## Proteins of small extracellular vesicles from human iPSC-derived astrocytes, resting or stimulated with TNFα and IL-1β, at days 7 and 14

Astrocytes differentiated from human induced pluripotent stem cells were either left unstimulated or exposed to the proinflammatory cytokines TNFα and IL-1β (10 ng/mL each). Small extracellular vesicles were collected from the culture medium at day 7 and again at day 14, by differential ultracentrifugation ending in a 100,000 × g pellet. TNFα and IL-1β act through NF-κB and are key mediators of neuroinflammation. This condition served as an inflammatory comparison for vesicles from JC polyomavirus-infected astrocytes.

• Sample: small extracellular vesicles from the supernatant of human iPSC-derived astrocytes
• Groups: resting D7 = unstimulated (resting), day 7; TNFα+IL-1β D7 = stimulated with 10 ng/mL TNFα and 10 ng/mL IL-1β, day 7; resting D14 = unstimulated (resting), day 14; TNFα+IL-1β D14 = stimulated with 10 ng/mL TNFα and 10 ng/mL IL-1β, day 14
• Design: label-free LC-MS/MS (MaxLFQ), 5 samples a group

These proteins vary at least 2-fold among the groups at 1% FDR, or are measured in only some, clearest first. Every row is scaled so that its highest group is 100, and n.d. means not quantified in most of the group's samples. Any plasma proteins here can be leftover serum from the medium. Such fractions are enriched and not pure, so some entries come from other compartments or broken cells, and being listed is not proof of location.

| gene name | protein name | resting D7 | TNFα+IL-1β D7 | resting D14 | TNFα+IL-1β D14 |
| --- | --- | --- | --- | --- | --- |
| RIGI | Antiviral innate immune response receptor RIG-I | <1 | 100 | n.d. | 48 |
| IFIT1 | Antiviral innate immune response effector IFIT1 | 1 | 100 | n.d. | 36 |
| SOD2 | Superoxide dismutase [Mn], mitochondrial | 1 | 100 | n.d. | 71 |
| IFIT3 | Interferon-induced protein with tetratricopeptide repeats 3 | 2 | 100 | n.d. | 37 |
| ICAM1 | Intercellular adhesion molecule 1 | 7 | 100 | 4 | 72 |
| ANPEP | Aminopeptidase N | 11 | 100 | 5 | 49 |
| TTYH1 | Protein tweety homolog 1 | 60 | 4 | 100 | 9 |
| VCAM1 | Vascular cell adhesion protein 1 | 6 | 100 | 8 | 69 |
| CD82 | CD82 antigen | 15 | 100 | 10 | 78 |
| B2M | Beta-2-microglobulin | 17 | 100 | 13 | 50 |
| LAP3 | Cytosol aminopeptidase | 13 | 100 | 13 | 86 |
| ISG15 | Ubiquitin-like protein ISG15 | 19 | 100 | 9 | 23 |
| HTRA1 | Serine protease HTRA1 | 60 | 11 | 100 | 15 |
| PTPRZ1 | Receptor-type tyrosine-protein phosphatase zeta | 40 | 4 | 100 | 24 |
| SNTB1 | Beta-1-syntrophin | 62 | 9 | 100 | 6 |
| HLA-B | HLA class I histocompatibility antigen, B alpha chain | 16 | 100 | 13 | 85 |
| STAT1 | Signal transducer and activator of transcription 1-alpha/beta | 22 | 100 | 15 | 64 |
| BST2 | Bone marrow stromal antigen 2 | 5 | 100 | n.d. | 56 |
| PTPRF | Receptor-type tyrosine-protein phosphatase F | 99 | 7 | 100 | 15 |
| GJA1 | Gap junction alpha-1 protein | 100 | 8 | 84 | 9 |
| HLA-A | HLA class I histocompatibility antigen, A alpha chain | 18 | 100 | 15 | 92 |
| LAMA1 | Laminin subunit alpha-1 | 100 | 40 | 38 | 6 |
| GPC4 | Glypican-4 | 100 | 17 | 85 | 22 |
| PSMB10 | Proteasome subunit beta type-10 | 9 | 95 | n.d. | 100 |
| HK1 | Hexokinase-1 | 74 | 16 | 100 | 20 |
| PSMB9 | Proteasome subunit beta type-9 | 18 | 79 | 15 | 100 |
| NEO1 | Neogenin | 86 | 7 | 100 | 47 |
| COL6A2 | Collagen alpha-2(VI) chain | 4 | 100 | 30 | 90 |
| SYT11 | Synaptotagmin-11 | 100 | 15 | 83 | 36 |
| ITGA2 | Integrin alpha-2 | 12 | 39 | 26 | 100 |
| SDCBP | Syntenin-1 | 100 | 14 | 56 | 16 |
| MMP15 | Matrix metalloproteinase-15 | 100 | 12 | 74 | 9 |
| GATM | Glycine amidinotransferase, mitochondrial | 100 | 48 | 29 | 13 |
| EPHA4 | Ephrin type-A receptor 4 | 100 | 11 | 80 | 14 |
| PSMB8 | Proteasome subunit beta type-8 | 18 | 79 | 20 | 100 |
| WARS1 | Tryptophan--tRNA ligase, cytoplasmic | 23 | 100 | 28 | 69 |
| RHBDF2 | Inactive rhomboid protein 2 | n.d. | 67 | 7 | 100 |
| CRYAB | Alpha-crystallin B chain | 35 | 6 | 100 | 6 |
| DAG1 | Dystroglycan 1 | 72 | 19 | 100 | 26 |
| GBP1 | Guanylate-binding protein 1 | 33 | 100 | 28 | 69 |
| PLP1 | Myelin proteolipid protein | 70 | 12 | 100 | 19 |
| SRSF1 | Serine/arginine-rich splicing factor 1 | 8 | 25 | 26 | 100 |
| CTNND2 | Catenin delta-2 | 84 | 12 | 100 | 9 |
| CTNNA2 | Catenin alpha-2 | 67 | 17 | 100 | 21 |
| CPS1 | Carbamoyl-phosphate synthase [ammonia], mitochondrial | 100 | 66 | 18 | 16 |
| NFKB1 | Nuclear factor NF-kappa-B p105 subunit | 14 | 100 | n.d. | 82 |
| RFTN2 | Raftlin-2 | 55 | 15 | 100 | 49 |
| PSME2 | Proteasome activator complex subunit 2 | 25 | 100 | 25 | 98 |
| ELN | Elastin | 54 | 8 | 100 | 18 |
| SFRP1 | Secreted frizzled-related protein 1 | 49 | 9 | 100 | 24 |
| NOTCH1 | Neurogenic locus notch homolog protein 1 | 77 | 25 | 100 | 32 |
| ALDH2 | Aldehyde dehydrogenase, mitochondrial | 100 | 72 | 22 | 31 |
| PSME1 | Proteasome activator complex subunit 1 | 32 | 97 | 31 | 100 |
| BHMT | Betaine--homocysteine S-methyltransferase 1 | 100 | 46 | 21 | 19 |
| PROM1 | Prominin-1 | 96 | 13 | 100 | 25 |
| PCCB | Propionyl-CoA carboxylase beta chain, mitochondrial | 100 | 44 | 28 | 17 |
| SLCO2A1 | Solute carrier organic anion transporter family member 2A1 | 11 | 100 | n.d. | 47 |
| NCAM2 | Neural cell adhesion molecule 2 | 45 | 15 | 100 | 38 |
| GFPT2 | Glutamine--fructose-6-phosphate aminotransferase [isomerizing] 2 | 22 | 100 | n.d. | 58 |
| MVB12B | Multivesicular body subunit 12B | 100 | 19 | 79 | 24 |
| VASN | Vasorin | 67 | 17 | 100 | 31 |
| GPRC5B | G-protein coupled receptor family C group 5 member B | 75 | 12 | 100 | 52 |
| EPB41L1 | Erythrocyte membrane protein band 4.1 like 1 | 54 | 15 | 100 | 22 |
| HLA-C | HLA class I histocompatibility antigen, C alpha chain | 36 | 99 | 25 | 100 |
| SERINC5 | Serine incorporator 5 | 74 | 14 | 100 | 20 |
| ALDH8A1 | 2-aminomuconic semialdehyde dehydrogenase | 100 | 62 | 26 | 18 |
| TENM3 | Teneurin-3 | 75 | 28 | 100 | 35 |
| PCNA | Proliferating cell nuclear antigen | 39 | 100 | 25 | 46 |
| UTRN | Utrophin | 100 | 32 | 65 | 25 |
| RGMA | Repulsive guidance molecule A | 72 | 16 | 100 | 50 |
| ILDR2 | Immunoglobulin-like domain-containing receptor 2 | 74 | n.d. | 100 | 15 |
| FAM171A2 | Protein FAM171A2 | 67 | 12 | 100 | 29 |
| AOX1 | Aldehyde oxidase | 100 | 63 | 24 | 19 |
| GPM6A | Neuronal membrane glycoprotein M6-a | 57 | 13 | 100 | 26 |
| NEDD4L | E3 ubiquitin-protein ligase NEDD4-like | 100 | 23 | 83 | 32 |
| ALDH1A1 | Aldehyde dehydrogenase 1A1 | 100 | 64 | 25 | 21 |
| SLC12A7 | Solute carrier family 12 member 7 | 37 | 77 | 23 | 100 |
| ITM2C | Integral membrane protein 2C | 100 | 22 | 92 | 20 |
| ENPP1 | Ectonucleotide pyrophosphatase/phosphodiesterase family member 1 | 29 | 60 | 22 | 100 |
| PLSCR3 | Phospholipid scramblase 3 | 89 | 22 | 100 | 31 |
| CSPG5 | Chondroitin sulfate proteoglycan 5 | 70 | n.d. | 100 | 17 |
| GRIA1 | Glutamate receptor 1 | 39 | n.d. | 100 | 16 |
| MX1 | Interferon-induced GTP-binding protein Mx1 | n.d. | 100 | n.d. | 29 |
| ITSN1 | Intersectin-1 | 100 | 32 | 86 | 25 |
| IGFBP2 | Insulin-like growth factor-binding protein 2 | 100 | 15 | 71 | 13 |
| PCCA | Propionyl-CoA carboxylase alpha chain, mitochondrial | 100 | 46 | 25 | 18 |
| MPDZ | Multiple PDZ domain protein | 100 | 61 | 49 | 13 |
| GPC1 | Glypican-1 | 99 | 25 | 100 | 23 |
| GNAZ | Guanine nucleotide-binding protein G(z) subunit alpha | 92 | 24 | 100 | 48 |
| CHL1 | Neural cell adhesion molecule L1-like protein | 73 | n.d. | 100 | 15 |
| ACLY | ATP-citrate synthase | 50 | 100 | 30 | 56 |
| STAT2 | Signal transducer and activator of transcription 2 | 39 | 100 | 37 | 86 |
| PDE1C | Dual specificity calcium/calmodulin-dependent 3',5'-cyclic nucleotide phosphodiesterase 1C | 100 | 57 | 98 | 37 |
| TTYH2 | Protein tweety homolog 2 | 95 | 24 | 100 | 21 |
| TLN2 | Talin-2 | 100 | 37 | 99 | 50 |
| CFI | Complement factor I | 100 | 22 | 98 | 27 |
| PLCD3 | 1-phosphatidylinositol 4,5-bisphosphate phosphodiesterase delta-3 | 82 | 28 | 100 | 45 |
| OTC | Ornithine transcarbamylase, mitochondrial | 100 | 58 | 47 | 23 |
| SLC15A2 | Solute carrier family 15 member 2 | 32 | n.d. | 100 | 18 |
| CELSR2 | Cadherin EGF LAG seven-pass G-type receptor 2 | 79 | 24 | 100 | 44 |
| RANGAP1 | Ran GTPase-activating protein 1 | 65 | 100 | 37 | 65 |
| NAMPT | Nicotinamide phosphoribosyltransferase | 35 | 85 | 27 | 100 |
| NNMT | Nicotinamide N-methyltransferase | 29 | 76 | 45 | 100 |
| TENM4 | Teneurin-4 | 41 | 20 | 100 | 39 |
| GCLM | Glutamate--cysteine ligase regulatory subunit | 32 | 86 | 37 | 100 |
| FSTL1 | Follistatin-related protein 1 | 100 | 36 | 92 | 26 |
| ERC1 | ELKS/Rab6-interacting/CAST family member 1 | 100 | 28 | 43 | 26 |
| ALDOB | Fructose-bisphosphate aldolase B | 100 | 23 | n.d. | n.d. |
| TTYH3 | Protein tweety homolog 3 | 100 | 33 | 74 | 29 |
| PLD3 | 5'-3' exonuclease PLD3 | 100 | 36 | 88 | 37 |
| FMN2 | Formin-2 | 55 | n.d. | 100 | 19 |
| HNRNPD | Heterogeneous nuclear ribonucleoprotein D0 | 37 | 76 | 26 | 100 |
| CD38 | ADP-ribosyl cyclase/cyclic ADP-ribose hydrolase 1 | n.d. | 100 | n.d. | 17 |
| DDX17 | Probable ATP-dependent RNA helicase DDX17 | 27 | 84 | 22 | 100 |
| CHMP5 | Charged multivesicular body protein 5 | 99 | 27 | 100 | 40 |
| FMNL2 | Formin-like protein 2 | 65 | 29 | 100 | 40 |
| SLC20A2 | Sodium-dependent phosphate transporter 2 | 100 | 27 | 73 | 20 |
| TENM2 | Teneurin-2 | 97 | 31 | 100 | 27 |
| VPS37B | Vacuolar protein sorting-associated protein 37B | 100 | 35 | 83 | 30 |
| IFIT5 | Interferon-induced protein with tetratricopeptide repeats 5 | 24 | 100 | 23 | 55 |
| SDC2 | Syndecan-2 | 94 | 28 | 100 | 29 |
| TOM1L2 | TOM1-like protein 2 | 100 | 28 | 87 | 44 |
| GLUD1/GLUD2 | Glutamate dehydrogenase 1, mitochondrial | 100 | 72 | 35 | 41 |
| HNRNPH1 | Heterogeneous nuclear ribonucleoprotein H | 29 | 100 | 27 | 82 |
| HNRNPA2B1 | Heterogeneous nuclear ribonucleoproteins A2/B1 | 31 | 96 | 24 | 100 |
| LYN | Tyrosine-protein kinase Lyn | 32 | 78 | 20 | 100 |
| AHNAK2 | Protein AHNAK2 | 100 | 46 | 72 | 33 |
| UGDH | UDP-glucose 6-dehydrogenase | 100 | 74 | 39 | 49 |
| FAM171B | Protein FAM171B | 44 | 31 | 100 | 41 |
| MYH9 | Myosin-9 | 35 | 100 | 34 | 68 |
| SLC39A14 | Metal cation symporter ZIP14 | 43 | 100 | 23 | 95 |
| SRGAP3 | SLIT-ROBO Rho GTPase-activating protein 3 | 86 | 30 | 100 | 43 |
| GK/GK3 | Glycerol kinase | 100 | 71 | 25 | 33 |
| BTN3A3 | Butyrophilin subfamily 3 member A3 | 27 | 93 | 40 | 100 |
| ABTB3 | Ankyrin repeat- and BTB/POZ domain-containing protein 3 | 84 | 26 | 100 | 20 |
| HNRNPA1/HNRNPA1L2 | Heterogeneous nuclear ribonucleoprotein A1 | 40 | 100 | 22 | 100 |
| SLC5A3 | Sodium/myo-inositol cotransporter | 100 | 24 | 42 | 25 |
| LRATD2 | Protein LRATD2 | 100 | 33 | 87 | 23 |
| CPNE2 | Copine-2 | 100 | 38 | 80 | 40 |
| BROX | BRO1 domain-containing protein BROX | 83 | 35 | 100 | 42 |
| TSPAN6 | Tetraspanin-6 | 100 | 29 | 77 | 38 |
| SMOC1 | SPARC-related modular calcium-binding protein 1 | 26 | n.d. | 100 | n.d. |
| HNRNPK | Heterogeneous nuclear ribonucleoprotein K | 44 | 100 | 29 | 97 |
| CCDC50 | Coiled-coil domain-containing protein 50 | 100 | 35 | 66 | 25 |
| CDC42BPA | Serine/threonine-protein kinase MRCK alpha | 74 | 27 | 100 | 71 |
| MEGF10 | Multiple epidermal growth factor-like domains protein 10 | 78 | n.d. | 100 | 28 |
| SERPINB8 | Serpin B8 | 47 | 81 | 40 | 100 |
| GULP1 | PTB domain-containing engulfment adapter protein 1 | 71 | n.d. | 100 | 31 |
| PLXNB1 | Plexin-B1 | 71 | 33 | 100 | 57 |
| ANTXR1 | Anthrax toxin receptor 1 | 90 | 38 | 100 | 52 |
| HEG1 | Protein HEG homolog 1 | 100 | 27 | 66 | 30 |
| PDLIM4 | PDZ and LIM domain protein 4 | n.d. | 95 | 35 | 100 |
| DNM1 | Dynamin-1 | 27 | 66 | 32 | 100 |
| ADGRG1 | Adhesion G-protein coupled receptor G1 | 100 | 25 | 96 | 32 |
| CBR3 | Carbonyl reductase [NADPH] 3 | 47 | 100 | 39 | 97 |
| GNAO1 | Guanine nucleotide-binding protein G(o) subunit alpha | 72 | 28 | 100 | 45 |
| NRP2 | Neuropilin-2 | 32 | 100 | 27 | 76 |
| ABCC1 | Multidrug resistance-associated protein 1 | 37 | 61 | 39 | 100 |
| BAIAP2 | BAR/IMD domain-containing adapter protein 2 | 100 | 45 | 72 | 29 |
| P4HA2 | Prolyl 4-hydroxylase subunit alpha-2 | n.d. | 100 | n.d. | 35 |
| VPS4B | Vacuolar protein sorting-associated protein 4B | 99 | 45 | 100 | 52 |
| CHMP2A | Charged multivesicular body protein 2a | 100 | 40 | 94 | 46 |
| TXLNA | Alpha-taxilin | 36 | 100 | 27 | 40 |
| MYL12A/MYL12B | Myosin regulatory light chain 12A | 38 | 100 | 39 | 72 |
| ENAH | Protein enabled homolog | 100 | 42 | 95 | 41 |
| IGSF8 | Immunoglobulin superfamily member 8 | 93 | 46 | 100 | 32 |
| COL6A1 | Collagen alpha-1(VI) chain | 31 | 90 | 38 | 100 |
| CAT | Catalase | 100 | 71 | 35 | 37 |
| SVIL | Supervillin | 41 | 88 | 32 | 100 |
| VPS28 | Vacuolar protein sorting-associated protein 28 homolog | 100 | 39 | 89 | 49 |
| RAB3GAP2 | Rab3 GTPase-activating protein non-catalytic subunit | 31 | 77 | 36 | 100 |
| TRIM16 | Tripartite motif-containing protein 16 | 48 | 89 | 29 | 100 |
| SORBS1 | Sorbin and SH3 domain-containing protein 1 | 93 | 39 | 100 | 36 |
| AHCY | Adenosylhomocysteinase | 100 | 75 | 43 | 41 |
| DPYD | Dihydropyrimidine dehydrogenase [NADP(+)] | 100 | 55 | n.d. | 40 |
| CACHD1 | VWFA and cache domain-containing protein 1 | 100 | 42 | 94 | 34 |
| CLU | Clusterin | 86 | 32 | 100 | 54 |
| ITGA1 | Integrin alpha-1 | 34 | 73 | 39 | 100 |
| ARPC1B | Actin-related protein 2/3 complex subunit 1B | 45 | 100 | 47 | 91 |
| EPB41L3 | Band 4.1-like protein 3 | 87 | 36 | 100 | 48 |
| NLGN4X | Neuroligin-4, X-linked | 98 | 38 | 100 | 43 |
| XRCC5 | X-ray repair cross-complementing protein 5 | 42 | 100 | 31 | 75 |
| CD99 | CD99 antigen | 83 | 40 | 100 | 41 |
| CHMP4B | Charged multivesicular body protein 4b | 100 | 48 | 73 | 44 |
| VPS4A | Vacuolar protein sorting-associated protein 4A | 100 | 35 | 56 | 34 |
| COPA | Coatomer subunit alpha | 45 | 100 | 43 | 89 |
| OPTN | Optineurin | 55 | 100 | 45 | 95 |
| GLUL | Glutamine synthetase | 48 | 100 | 41 | 91 |
| CD9 | CD9 antigen | 100 | 49 | 99 | 33 |
| DDAH1 | N(G),N(G)-dimethylarginine dimethylaminohydrolase 1 | 76 | 37 | 100 | 37 |
| TSG101 | Tumor susceptibility gene 101 protein | 100 | 42 | 89 | 43 |
| APOE | Apolipoprotein E | 41 | 95 | 31 | 100 |
| DIP2B | Disco-interacting protein 2 homolog B | 90 | 36 | 100 | 45 |
| SNCA | Alpha-synuclein | 100 | 56 | 90 | 33 |
| AHNAK | Neuroblast differentiation-associated protein AHNAK | 100 | 53 | 65 | 37 |
| SMAD1 | Mothers against decapentaplegic homolog 1 | 58 | 34 | 100 | 63 |
| PHLDB1 | Pleckstrin homology-like domain family B member 1 | 100 | 39 | 98 | 44 |
| DNPEP | Aspartyl aminopeptidase | 34 | 84 | 46 | 100 |
| ABCC4 | ATP-binding cassette sub-family C member 4 | 43 | 62 | 37 | 100 |
| IDI1 | Isopentenyl-diphosphate Delta-isomerase 1 | 88 | 100 | 43 | 44 |
| IST1 | IST1 homolog | 100 | 47 | 91 | 56 |
| ITGB4 | Integrin beta-4 | 100 | 38 | 78 | 55 |
| OCLN | Occludin | 100 | n.d. | 96 | 36 |
| NT5E | 5'-nucleotidase | 48 | 99 | 37 | 100 |
| SLC44A1 | Choline transporter-like protein 1 | 74 | 39 | 100 | 50 |
| RPS27A | Ubiquitin-ribosomal protein eS31 fusion protein | 100 | 57 | 80 | 37 |
| ARHGAP29 | Rho GTPase-activating protein 29 | 40 | 100 | 35 | 72 |
| APP | Amyloid-beta precursor protein | 100 | 38 | 82 | 35 |
| SF3B3 | Splicing factor 3B subunit 3 | 34 | 73 | 45 | 100 |
| ROCK1 | Rho-associated protein kinase 1 | 52 | 100 | 37 | 99 |
| RAB6B | Ras-related protein Rab-6B | 88 | 48 | 100 | 47 |
| CELSR1 | Cadherin EGF LAG seven-pass G-type receptor 1 | 100 | 56 | 97 | 41 |
| ARRDC1 | Arrestin domain-containing protein 1 | 100 | 34 | 71 | 49 |
| EPB41 | Protein 4.1 | 37 | 76 | 36 | 100 |
| GLG1 | Golgi apparatus protein 1 | 39 | 74 | 58 | 100 |
| RFTN1 | Raftlin | 80 | 38 | 100 | 69 |
| VTA1 | Vacuolar protein sorting-associated protein VTA1 homolog | 98 | 41 | 100 | 58 |
| PALM | Paralemmin-1 | 82 | 37 | 100 | 43 |
| EIF3B | Eukaryotic translation initiation factor 3 subunit B | 54 | 98 | 42 | 100 |
| CAPN7 | Calpain-7 | 100 | n.d. | 87 | 42 |
| MTR | Methionine synthase | 39 | 77 | 52 | 100 |
| KARS1 | Lysine--tRNA ligase | 37 | 100 | 42 | 98 |
| CHMP1A | Charged multivesicular body protein 1a | 100 | 47 | 90 | 46 |
| BCHE | Cholinesterase | 40 | n.d. | 100 | 39 |
| PSMB2 | Proteasome subunit beta type-2 | 38 | 82 | 63 | 100 |
| VAV2 | Guanine nucleotide exchange factor VAV2 | 48 | 80 | 56 | 100 |
| ARVCF | Splicing regulator ARVCF | 100 | 40 | 81 | 48 |
| CAPS | Calcyphosin | 55 | 44 | 100 | n.d. |
| RARS1 | Arginine--tRNA ligase, cytoplasmic | 57 | 90 | 49 | 100 |
| ADD1 | Alpha-adducin | 95 | 44 | 100 | 57 |
| IFIT2 | Interferon-induced protein with tetratricopeptide repeats 2 | n.d. | 100 | n.d. | 40 |
| MGRN1 | E3 ubiquitin-protein ligase MGRN1 | 82 | 44 | 100 | 64 |
| SRGAP1 | SLIT-ROBO Rho GTPase-activating protein 1 | 100 | 45 | 87 | 39 |
| GLIPR2 | Golgi-associated plant pathogenesis-related protein 1 | 100 | 57 | 95 | 38 |
| HLA-E | HLA class I histocompatibility antigen, alpha chain E | 44 | n.d. | n.d. | 100 |
| SUMF2 | Inactive C-alpha-formylglycine-generating enzyme 2 | n.d. | n.d. | 38 | 100 |
| SEC24D | Protein transport protein Sec24D | 50 | 100 | 43 | 90 |
| TAGLN | Transgelin | 100 | 43 | 78 | 53 |
| PACSIN3 | Protein kinase C and casein kinase substrate in neurons protein 3 | 100 | 53 | 74 | 42 |
| NID1 | Nidogen-1 | 97 | 46 | 100 | 40 |
| WASF2 | Actin-binding protein WASF2 | 100 | 58 | 91 | 48 |
| CAPN5 | Calpain-5 | 78 | 44 | 100 | 50 |
| ADAM9 | Disintegrin and metalloproteinase domain-containing protein 9 | 91 | 44 | 100 | 57 |
| MRC2 | C-type mannose receptor 2 | 84 | 47 | 100 | 67 |
| FARP1 | FERM, ARHGEF and pleckstrin domain-containing protein 1 | 100 | 48 | 97 | 46 |
| PDCD6IP | Programmed cell death 6-interacting protein | 100 | 41 | 65 | 41 |
| ITGA6 | Integrin alpha-6 | 99 | 45 | 100 | 55 |
| CD99L2 | CD99 antigen-like protein 2 | 73 | 52 | 100 | 42 |
| JAM3 | Junctional adhesion molecule C | 90 | 47 | 100 | 40 |
| CTNNB1 | Catenin beta-1 | 100 | 59 | 92 | 42 |
| NLGN2 | Neuroligin-2 | 71 | n.d. | 100 | 44 |
| PSMA3 | Proteasome subunit alpha type-3 | 45 | 77 | 54 | 100 |
| LYPD1 | Ly6/PLAUR domain-containing protein 1 | 96 | 42 | 100 | 89 |
| RRM2B | Ribonucleoside-diphosphate reductase subunit M2 B | 45 | 100 | 50 | 86 |
| CXADR | Coxsackievirus and adenovirus receptor | 100 | 48 | 92 | 43 |
| PYGL | Glycogen phosphorylase, liver form | 100 | 77 | 49 | 46 |
| NOTCH2 | Neurogenic locus notch homolog protein 2 | 65 | 49 | 100 | 43 |
| CHMP2B | Charged multivesicular body protein 2b | 86 | 48 | 100 | 49 |
| STAMBP | STAM-binding protein | 94 | 49 | 100 | 53 |
| TM9SF2 | Transmembrane 9 superfamily member 2 | 42 | 91 | n.d. | 100 |
| HPRT1 | Hypoxanthine-guanine phosphoribosyltransferase | 79 | 100 | 49 | 56 |
| ITFG1 | T-cell immunomodulatory protein | 82 | 42 | 100 | 49 |
| CCN2 | CCN family member 2 | 100 | 45 | 88 | 67 |
| NOTCH3 | Neurogenic locus notch homolog protein 3 | 82 | 47 | 100 | 43 |
| RABGGTA | Geranylgeranyl transferase type-2 subunit alpha | 49 | 77 | 64 | 100 |
| FRS2 | Fibroblast growth factor receptor substrate 2 | 98 | n.d. | 100 | 47 |
| ACAA1 | 3-ketoacyl-CoA thiolase, peroxisomal | 100 | 98 | n.d. | 47 |
| PACSIN2 | Protein kinase C and casein kinase substrate in neurons protein 2 | 100 | 68 | 90 | 47 |
| DDR1 | Epithelial discoidin domain-containing receptor 1 | 86 | 44 | 100 | 53 |
| ACAT2 | Acetyl-CoA acetyltransferase, cytosolic | 98 | 100 | 45 | 63 |
| PSAT1 | Phosphoserine aminotransferase | 69 | 45 | 100 | 51 |
| SERINC1 | Serine incorporator 1 | 94 | 48 | 100 | 53 |
| PTPN11 | Tyrosine-protein phosphatase non-receptor type 11 | 87 | 48 | 100 | 48 |
| ITM2B | Integral membrane protein 2B | 100 | 48 | 98 | 54 |
| CCM2 | Cerebral cavernous malformations 2 protein | 100 | 46 | 86 | 48 |
| ARHGAP17 | Rho GTPase-activating protein 17 | 59 | 97 | 49 | 100 |
| KPNA2 | Importin subunit alpha-1 | 100 | 99 | 46 | 75 |
| RAP2A | Ras-related protein Rap-2a | 74 | 47 | 100 | 49 |
| WLS | Protein wntless homolog | 100 | 50 | 94 | 57 |
| RUFY3 | Protein RUFY3 | 91 | 50 | 100 | 70 |
| AGFG1 | Arf-GAP domain and FG repeat-containing protein 1 | 100 | 57 | 80 | 48 |
| RAB23 | Ras-related protein Rab-23 | 58 | 49 | 100 | 48 |
| BRK1 | Protein BRICK1 | 100 | 57 | 81 | 50 |

Vesicles from stimulated astrocytes peak in interferon-stimulated proteins such as RIG-I, IFIT1, IFIT3, ISG15, STAT1 and BST2, along with MHC class I (HLA-A, HLA-B, B2M) and the immunoproteasome subunits PSMB9 and PSMB10. They also peak in the NF-κB targets ICAM1, VCAM1 and SOD2. Vesicles from resting cells are richer in astrocyte and vesicle-biogenesis proteins such as PTPRZ1, GJA1, GPC4, syntenin-1 and MVB12B; the 100,000 × g pellet is an enriched rather than a pure vesicle fraction. The replicates are independent experiments on astrocytes derived from only two donors, so they do not represent many individuals.